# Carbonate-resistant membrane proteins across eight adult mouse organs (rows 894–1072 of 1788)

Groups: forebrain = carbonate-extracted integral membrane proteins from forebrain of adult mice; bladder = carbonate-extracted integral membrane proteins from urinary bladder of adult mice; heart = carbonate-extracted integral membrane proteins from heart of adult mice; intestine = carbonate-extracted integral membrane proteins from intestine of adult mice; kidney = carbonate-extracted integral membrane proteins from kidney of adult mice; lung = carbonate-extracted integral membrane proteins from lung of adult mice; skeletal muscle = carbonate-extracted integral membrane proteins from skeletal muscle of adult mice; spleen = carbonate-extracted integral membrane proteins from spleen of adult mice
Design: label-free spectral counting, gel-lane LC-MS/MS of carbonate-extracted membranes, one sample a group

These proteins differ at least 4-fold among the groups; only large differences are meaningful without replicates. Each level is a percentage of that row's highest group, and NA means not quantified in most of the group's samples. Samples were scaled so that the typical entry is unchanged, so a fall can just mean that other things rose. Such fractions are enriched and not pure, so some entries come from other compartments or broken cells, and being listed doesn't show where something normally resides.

gene name	description	forebrain	bladder	heart	intestine	kidney	lung	skeletal muscle	spleen
Nipsnap1	Protein NipSnap homolog 1	100	17	NA	13	66	25	NA	20
Rhob	Rho-related GTP-binding protein RhoB	100	13	13	9	NA	25	7	4
Cct6a	T-complex protein 1 subunit zeta	100	89	13	71	35	76	21	78
Mccc1	Methylcrotonoyl-CoA carboxylase subunit alpha, mitochondrial	10	72	100	27	70	36	63	23
Gpam	Glycerol-3-phosphate acyltransferase 1, mitochondrial	NA	64	100	18	66	58	63	20
Atp5mj	ATP synthase F(0) complex subunit j, mitochondrial	25	17	100	27	26	18	49	23
Uqcrh	Cytochrome b-c1 complex subunit 6, mitochondrial	30	17	100	35	57	15	49	12
Cox7a1	Cytochrome c oxidase subunit 7A1, mitochondrial	NA	4	100	13	13	7	56	NA
Eci1	Enoyl-CoA delta isomerase 1, mitochondrial	15	51	100	13	22	47	70	8
Slc43a1	Large neutral amino acids transporter small subunit 3	NA	4	100	NA	13	51	28	66
Entpd1	Ectonucleoside triphosphate diphosphohydrolase 1	5	82	47	63	22	100	50	95
Xdh	Xanthine dehydrogenase/oxidase	NA	13	7	27	NA	100	NA	4
Pgrmc1	Membrane-associated progesterone receptor component 1	87	100	20	100	72	71	29	56
Rps3	Small ribosomal subunit protein uS3	56	74	20	68	27	30	43	100
Myo1f	Unconventional myosin-If	NA	NA	NA	NA	NA	4	NA	100
Hdlbp	Vigilin	NA	4	NA	NA	NA	NA	NA	100
Cct3	T-complex protein 1 subunit gamma	97	70	7	63	50	78	NA	100
Sun2	SUN domain-containing protein 2	NA	96	14	27	NA	56	100	92
Macrod1	ADP-ribose glycohydrolase MACROD1	10	NA	48	NA	NA	4	100	NA
Ctsd	Cathepsin D	15	39	75	NA	27	26	100	44
Ucp3	Putative mitochondrial transporter UCP3	NA	4	96	NA	NA	NA	100	NA
Fundc2	FUN14 domain-containing protein 2	10	39	89	9	45	19	100	4
Prdx3	Thioredoxin-dependent peroxide reductase, mitochondrial	62	44	34	NA	27	26	100	8
Dbt	Lipoamide acyltransferase component of branched-chain alpha-keto acid dehydrogenase complex, mitochondrial	26	48	75	5	81	71	100	20
Gosr1	Golgi SNAP receptor complex member 1	10	4	7	100	23	22	14	36
Fut8	Alpha-(1,6)-fucosyltransferase	21	NA	NA	100	59	15	NA	36
Igha	Immunoglobulin heavy constant alpha	NA	NA	NA	100	NA	11	NA	12
Mgat1	Alpha-1,3-mannosyl-glycoprotein 2-beta-N-acetylglucosaminyltransferase	NA	13	NA	100	27	15	NA	44
Dnajb12	DnaJ homolog subfamily B member 12	31	17	7	100	54	26	72	20
Gdpd1	Lysophospholipase D GDPD1	46	35	21	100	NA	37	21	20
Slc16a10	Monocarboxylate transporter 10	NA	NA	82	100	41	37	14	64
Comt	Catechol O-methyltransferase	41	52	41	100	54	49	21	28
Dcakd	Dephospho-CoA kinase domain-containing protein	31	52	82	100	45	37	36	20
Dsg2	Desmoglein-2	NA	13	34	100	NA	7	NA	NA
Agps	Alkyldihydroxyacetonephosphate synthase, peroxisomal	NA	NA	NA	5	100	79	NA	81
Irgm1	Immunity-related GTPase family M protein 1	10	44	41	69	100	60	65	97
Nsdhl	Sterol-4-alpha-carboxylate 3-dehydrogenase, decarboxylating	31	61	7	91	100	41	43	12
Entpd5	Ectonucleoside triphosphate diphosphohydrolase 5	NA	18	NA	NA	100	NA	NA	NA
Exog	Nuclease EXOG, mitochondrial	100	13	14	23	14	38	7	37
Ppia	Peptidyl-prolyl cis-trans isomerase A	100	54	35	23	74	61	15	74
Mtch1	Mitochondrial carrier homolog 1	100	67	98	42	88	96	22	66
Map1a	Microtubule-associated protein 1A	100	4	7	NA	NA	NA	NA	NA
Pkp4	Plakophilin-4	100	4	7	14	69	4	15	NA
Usp5	Ubiquitin carboxyl-terminal hydrolase 5	100	27	7	NA	5	19	NA	12
Plpp3	Phospholipid phosphatase 3	100	22	14	19	23	50	29	21
Sorcs2	VPS10 domain-containing receptor SorCS2	100	58	NA	NA	NA	15	NA	NA
Kctd16	BTB/POZ domain-containing protein KCTD16	100	NA	NA	NA	NA	4	NA	4
Hspa4	Heat shock 70 kDa protein 4	100	27	14	9	14	34	NA	33
Ece1	Endothelin-converting enzyme 1	NA	36	7	65	14	100	NA	4
Pon1	Serum paraoxonase/arylesterase 1	NA	NA	21	NA	NA	100	NA	NA
Fndc3a	Fibronectin type-III domain-containing protein 3A	NA	18	NA	99	9	27	NA	100
Capzb	F-actin-capping protein subunit beta	48	32	7	5	9	74	30	100
Hnrnpc	Heterogeneous nuclear ribonucleoproteins C1/C2	21	9	NA	5	NA	4	NA	100
Vars1	Valine--tRNA ligase	5	27	NA	19	NA	43	NA	100
Dars1	Aspartate--tRNA ligase, cytoplasmic	27	50	NA	9	19	51	7	100
Cd209b	CD209 antigen-like protein B	NA	5	NA	NA	NA	NA	15	100
Upk3b	Uroplakin-3b	NA	100	NA	NA	NA	12	NA	4
Utrn	Utrophin	5	100	7	5	NA	43	NA	67
Idh1	Isocitrate dehydrogenase [NADP] cytoplasmic	27	100	14	47	89	39	15	33
Svil	Supervillin	NA	100	NA	5	NA	4	7	4
mt-Nd2	NADH-ubiquinone oxidoreductase chain 2	32	18	100	28	47	20	60	33
Apoh	Beta-2-glycoprotein 1	NA	41	100	NA	5	55	30	NA
Ech1	Delta(3,5)-Delta(2,4)-dienoyl-CoA isomerase, mitochondrial	NA	32	100	5	38	27	52	17
Timm44	Mitochondrial import inner membrane translocase subunit TIM44	38	32	100	24	9	20	45	42
Cox7c	Cytochrome c oxidase subunit 7C, mitochondrial	21	14	100	19	42	12	45	13
Rhot2	Mitochondrial Rho GTPase 2	38	50	100	76	90	23	30	42
Abcb6	ATP-binding cassette sub-family B member 6	NA	9	100	57	94	59	30	88
Gnpat	Dihydroxyacetone phosphate acyltransferase	11	32	100	52	57	82	7	25
Ndufa3	NADH dehydrogenase [ubiquinone] 1 alpha subcomplex subunit 3	32	14	100	28	47	12	67	13
Prkcd	Protein kinase C delta type	22	18	NA	100	24	55	30	92
Gnai3	Guanine nucleotide-binding protein G(i) subunit alpha-3	81	69	22	100	90	63	30	92
Rpl6	Large ribosomal subunit protein eL6	43	91	14	100	19	47	45	63
Plin3	Perilipin-3	NA	37	36	100	5	24	37	25
Man1a2	Mannosyl-oligosaccharide 1,2-alpha-mannosidase IB	5	18	NA	100	9	16	NA	NA
Ak2	Adenylate kinase 2, mitochondrial	NA	23	51	5	100	12	15	NA
Clcn5	H(+)/Cl(-) exchange transporter 5	11	18	NA	24	100	12	8	8
Slc1a1	Excitatory amino acid transporter 3	5	NA	NA	NA	100	NA	NA	NA
Pdia6	Protein disulfide-isomerase A6	60	74	58	48	100	87	23	76
Pdcd6ip	Programmed cell death 6-interacting protein	11	75	NA	34	19	100	NA	43
Adgrf5	Adhesion G protein-coupled receptor F5	NA	NA	15	NA	10	100	NA	9
Podxl	Podocalyxin	NA	5	59	10	43	100	8	9
Pgd	6-phosphogluconate dehydrogenase, decarboxylating	27	89	15	53	14	100	15	56
Slc16a3	Monocarboxylate transporter 4	NA	NA	NA	15	NA	8	100	13
Gpd1	Glycerol-3-phosphate dehydrogenase [NAD(+)], cytoplasmic	33	19	44	54	49	8	100	13
Srprb	Signal recognition particle receptor subunit beta	17	61	29	83	58	48	100	56
Fech	Ferrochelatase, mitochondrial	44	42	52	5	10	28	100	73
Ociad2	OCIA domain-containing protein 2	66	80	15	73	19	40	100	13
Aldh4a1	Delta-1-pyrroline-5-carboxylate dehydrogenase, mitochondrial	11	42	29	5	92	20	100	4
Rab12	Ras-related protein Rab-12	72	33	88	NA	10	56	100	22
Abcd2	ATP-binding cassette sub-family D member 2	55	42	15	20	5	36	100	30
Septin3	Neuronal-specific septin-3	100	NA	NA	5	NA	NA	NA	NA
Gatd3	Glutamine amidotransferase-like class 1 domain-containing protein 3, mitochondrial	100	28	96	5	15	20	62	13
Atp9a	Probable phospholipid-transporting ATPase IIA	100	14	NA	74	20	8	NA	13
Cadm4	Cell adhesion molecule 4	100	NA	NA	NA	20	NA	31	4
Gda	Guanine deaminase	100	5	NA	54	NA	24	NA	NA
Pcca	Propionyl-CoA carboxylase alpha chain, mitochondrial	100	90	37	NA	59	69	85	4
Mapk1	Mitogen-activated protein kinase 1	100	38	NA	20	5	32	NA	17
Add1	Alpha-adducin	100	57	30	5	5	85	NA	65
Dctn1	Dynactin subunit 1	100	19	NA	NA	NA	36	NA	9
Arf3	ADP-ribosylation factor 3	100	47	52	49	54	57	15	87
Ank3	Ankyrin-3	100	9	NA	5	10	NA	15	NA
Endod1	Endonuclease domain-containing 1 protein	100	99	30	34	24	57	8	39
Clca3a1	Calcium-activated chloride channel regulator 3A-1	NA	NA	NA	15	NA	NA	NA	100
Cd74	H-2 class II histocompatibility antigen gamma chain	NA	5	NA	98	5	65	NA	100
Axl	Tyrosine-protein kinase receptor UFO	NA	NA	NA	5	NA	8	NA	100
Csf1r	Macrophage colony-stimulating factor 1 receptor	NA	9	NA	5	NA	8	NA	100
Myl12b	Myosin regulatory light chain 12B	11	100	15	45	49	94	8	61
Col1a2	Collagen alpha-2(I) chain	NA	100	30	20	15	20	86	13
Tmpo	Lamina-associated polypeptide 2, isoforms beta/delta/epsilon/gamma	22	100	15	99	15	86	86	57
Fkbp8	Peptidyl-prolyl cis-trans isomerase FKBP8	74	34	68	100	55	45	16	57
Sigirr	Single Ig IL-1-related receptor	NA	NA	NA	40	100	17	NA	4
Sfxn2	Sideroflexin-2	NA	14	NA	25	100	66	NA	89
Mthfd1	C-1-tetrahydrofolate synthase, cytoplasmic	6	24	NA	35	100	46	NA	53
Slc12a6	Solute carrier family 12 member 6	74	53	8	91	100	29	NA	49
Cct7	T-complex protein 1 subunit eta	80	63	8	40	20	100	NA	63
Ufl1	E3 UFM1-protein ligase 1	40	68	NA	35	30	100	8	76
Sftpb	Pulmonary surfactant-associated protein B	NA	NA	15	NA	NA	100	NA	NA
Hccs	Holocytochrome c-type synthase	29	15	100	46	51	21	24	27
Popdc1	Popeye domain-containing protein 1	NA	39	100	NA	NA	NA	8	NA
Sgcb	Beta-sarcoglycan	NA	34	100	5	NA	13	72	9
Serpina3k	Serine protease inhibitor A3K	NA	74	100	10	56	88	96	41
Lpl	Lipoprotein lipase	NA	NA	100	NA	36	21	32	NA
Atp5mk	ATP synthase F(0) complex subunit k, mitochondrial	40	25	100	20	41	8	72	18
Ivd	Isovaleryl-CoA dehydrogenase, mitochondrial	35	64	100	NA	71	55	16	18
Ndufb3	NADH dehydrogenase [ubiquinone] 1 beta subcomplex subunit 3	35	34	100	31	46	21	56	36
Rps5	Small ribosomal subunit protein uS7	35	59	16	72	10	25	24	100
Eif4g1	Eukaryotic translation initiation factor 4 gamma 1	NA	30	NA	5	5	NA	NA	100
Mmrn1	Multimerin-1	NA	NA	NA	NA	NA	21	NA	100
Emilin1	EMILIN-1	NA	49	8	36	NA	47	NA	100
Plbd1	Phospholipase B-like 1	NA	NA	NA	26	NA	13	NA	100
H1-2	Histone H1.2	12	30	39	31	10	30	16	100
Rps6ka1	Ribosomal protein S6 kinase alpha-1	NA	5	NA	98	NA	21	NA	100
Tbxas1	Thromboxane-A synthase	NA	NA	8	10	NA	42	NA	100
Arpc2	Actin-related protein 2/3 complex subunit 2	64	30	NA	21	20	51	NA	100
Rai14	Ankycorbin	NA	5	NA	NA	20	68	NA	100
Actr2	Actin-related protein 2	64	49	NA	21	10	51	NA	100
Rap2b	Ras-related protein Rap-2b	100	20	16	31	10	21	16	60
Cap2	Adenylyl cyclase-associated protein 2	100	20	NA	NA	NA	NA	NA	NA
Slc1a4	Neutral amino acid transporter A	100	NA	NA	NA	10	9	NA	NA
Tubb5	Tubulin beta-5 chain	100	55	23	52	21	51	33	69
Calm1	Calmodulin-1	100	25	31	26	52	77	16	9
Npepps	Puromycin-sensitive aminopeptidase	100	40	NA	NA	NA	34	33	14
Actr1a	Alpha-centractin	100	30	NA	5	5	56	8	18
Prkcb	Protein kinase C beta type	100	65	8	16	5	4	NA	92
Pgam1	Phosphoglycerate mutase 1	100	55	NA	21	26	39	NA	18
Ppp1r12a	Protein phosphatase 1 regulatory subunit 12A	NA	100	NA	NA	NA	9	NA	41
Capn1	Calpain-1 catalytic subunit	NA	100	NA	10	NA	47	16	41
Ppp1cb	Serine/threonine-protein phosphatase PP1-beta catalytic subunit	83	100	8	26	26	82	NA	41
Cyp2d22	Cytochrome P450	36	40	16	100	37	52	NA	5
Agpat2	1-acyl-sn-glycerol-3-phosphate acyltransferase beta	NA	20	40	100	37	26	50	NA
Mgat4a	Alpha-1,3-mannosyl-glycoprotein 4-beta-N-acetylglucosaminyltransferase A	NA	5	NA	100	NA	NA	NA	NA
Igtp	Immunity-related GTPase family M protein 3	NA	25	56	100	26	74	25	88
Os9	Protein OS-9	6	35	NA	100	26	39	NA	5
Fam3c	Protein FAM3C	24	20	16	100	5	35	NA	56
Pklr	Pyruvate kinase PKLR	NA	NA	NA	100	NA	4	NA	5
Oat	Ornithine aminotransferase, mitochondrial	42	56	8	100	37	95	75	9
Insr	Insulin receptor	18	10	8	100	58	22	41	5
Plcd1	1-phosphatidylinositol 4,5-bisphosphate phosphodiesterase delta-1	NA	25	NA	100	NA	9	NA	NA
Cyp20a1	Cytochrome P450 20A1	NA	91	8	79	47	100	17	42
Gprc5a	Retinoic acid-induced protein 3	NA	NA	8	5	NA	100	NA	NA
Dhrs7	Dehydrogenase/reductase SDR family member 7	36	71	48	95	21	100	58	56
Stx3	Syntaxin-3	6	5	NA	53	100	52	NA	5
Dab2	Disabled homolog 2	NA	NA	NA	NA	100	4	NA	NA
Slc13a3	Na(+)/dicarboxylate cotransporter 3	6	NA	NA	NA	100	NA	NA	NA
Cyp2j11	unspecific monooxygenase	NA	NA	NA	11	100	NA	NA	NA
Atp6v1f	V-type proton ATPase subunit F	66	NA	NA	5	100	NA	NA	9
L2hgdh	L-2-hydroxyglutarate dehydrogenase, mitochondrial	18	10	40	NA	37	9	100	NA
Myh7	Myosin-7	NA	NA	8	NA	NA	NA	100	NA
Tapt1	Transmembrane anterior posterior transformation protein 1	36	20	16	42	32	52	100	23
Sgcd	Delta-sarcoglycan	NA	76	88	53	NA	31	100	19
Rps9	Small ribosomal subunit protein uS4	30	76	40	64	21	48	100	98
Col6a6	Collagen alpha-6(VI) chain	NA	20	NA	5	NA	4	100	NA
Me3	NADP-dependent malic enzyme, mitochondrial	72	NA	24	5	NA	NA	100	NA
Ftl1	Ferritin light chain 1	6	31	16	5	5	22	34	100
Igk	Igk protein	NA	10	16	43	16	27	17	100
Rpl23	Large ribosomal subunit protein uL14	37	21	24	59	21	22	25	100
Rps11	Small ribosomal subunit protein uS17	31	47	24	59	21	31	17	100
Ggt5	Glutathione hydrolase 5 proenzyme	NA	21	16	59	5	9	17	100
Eif4a1	Eukaryotic initiation factor 4A-I	37	57	24	59	32	53	17	100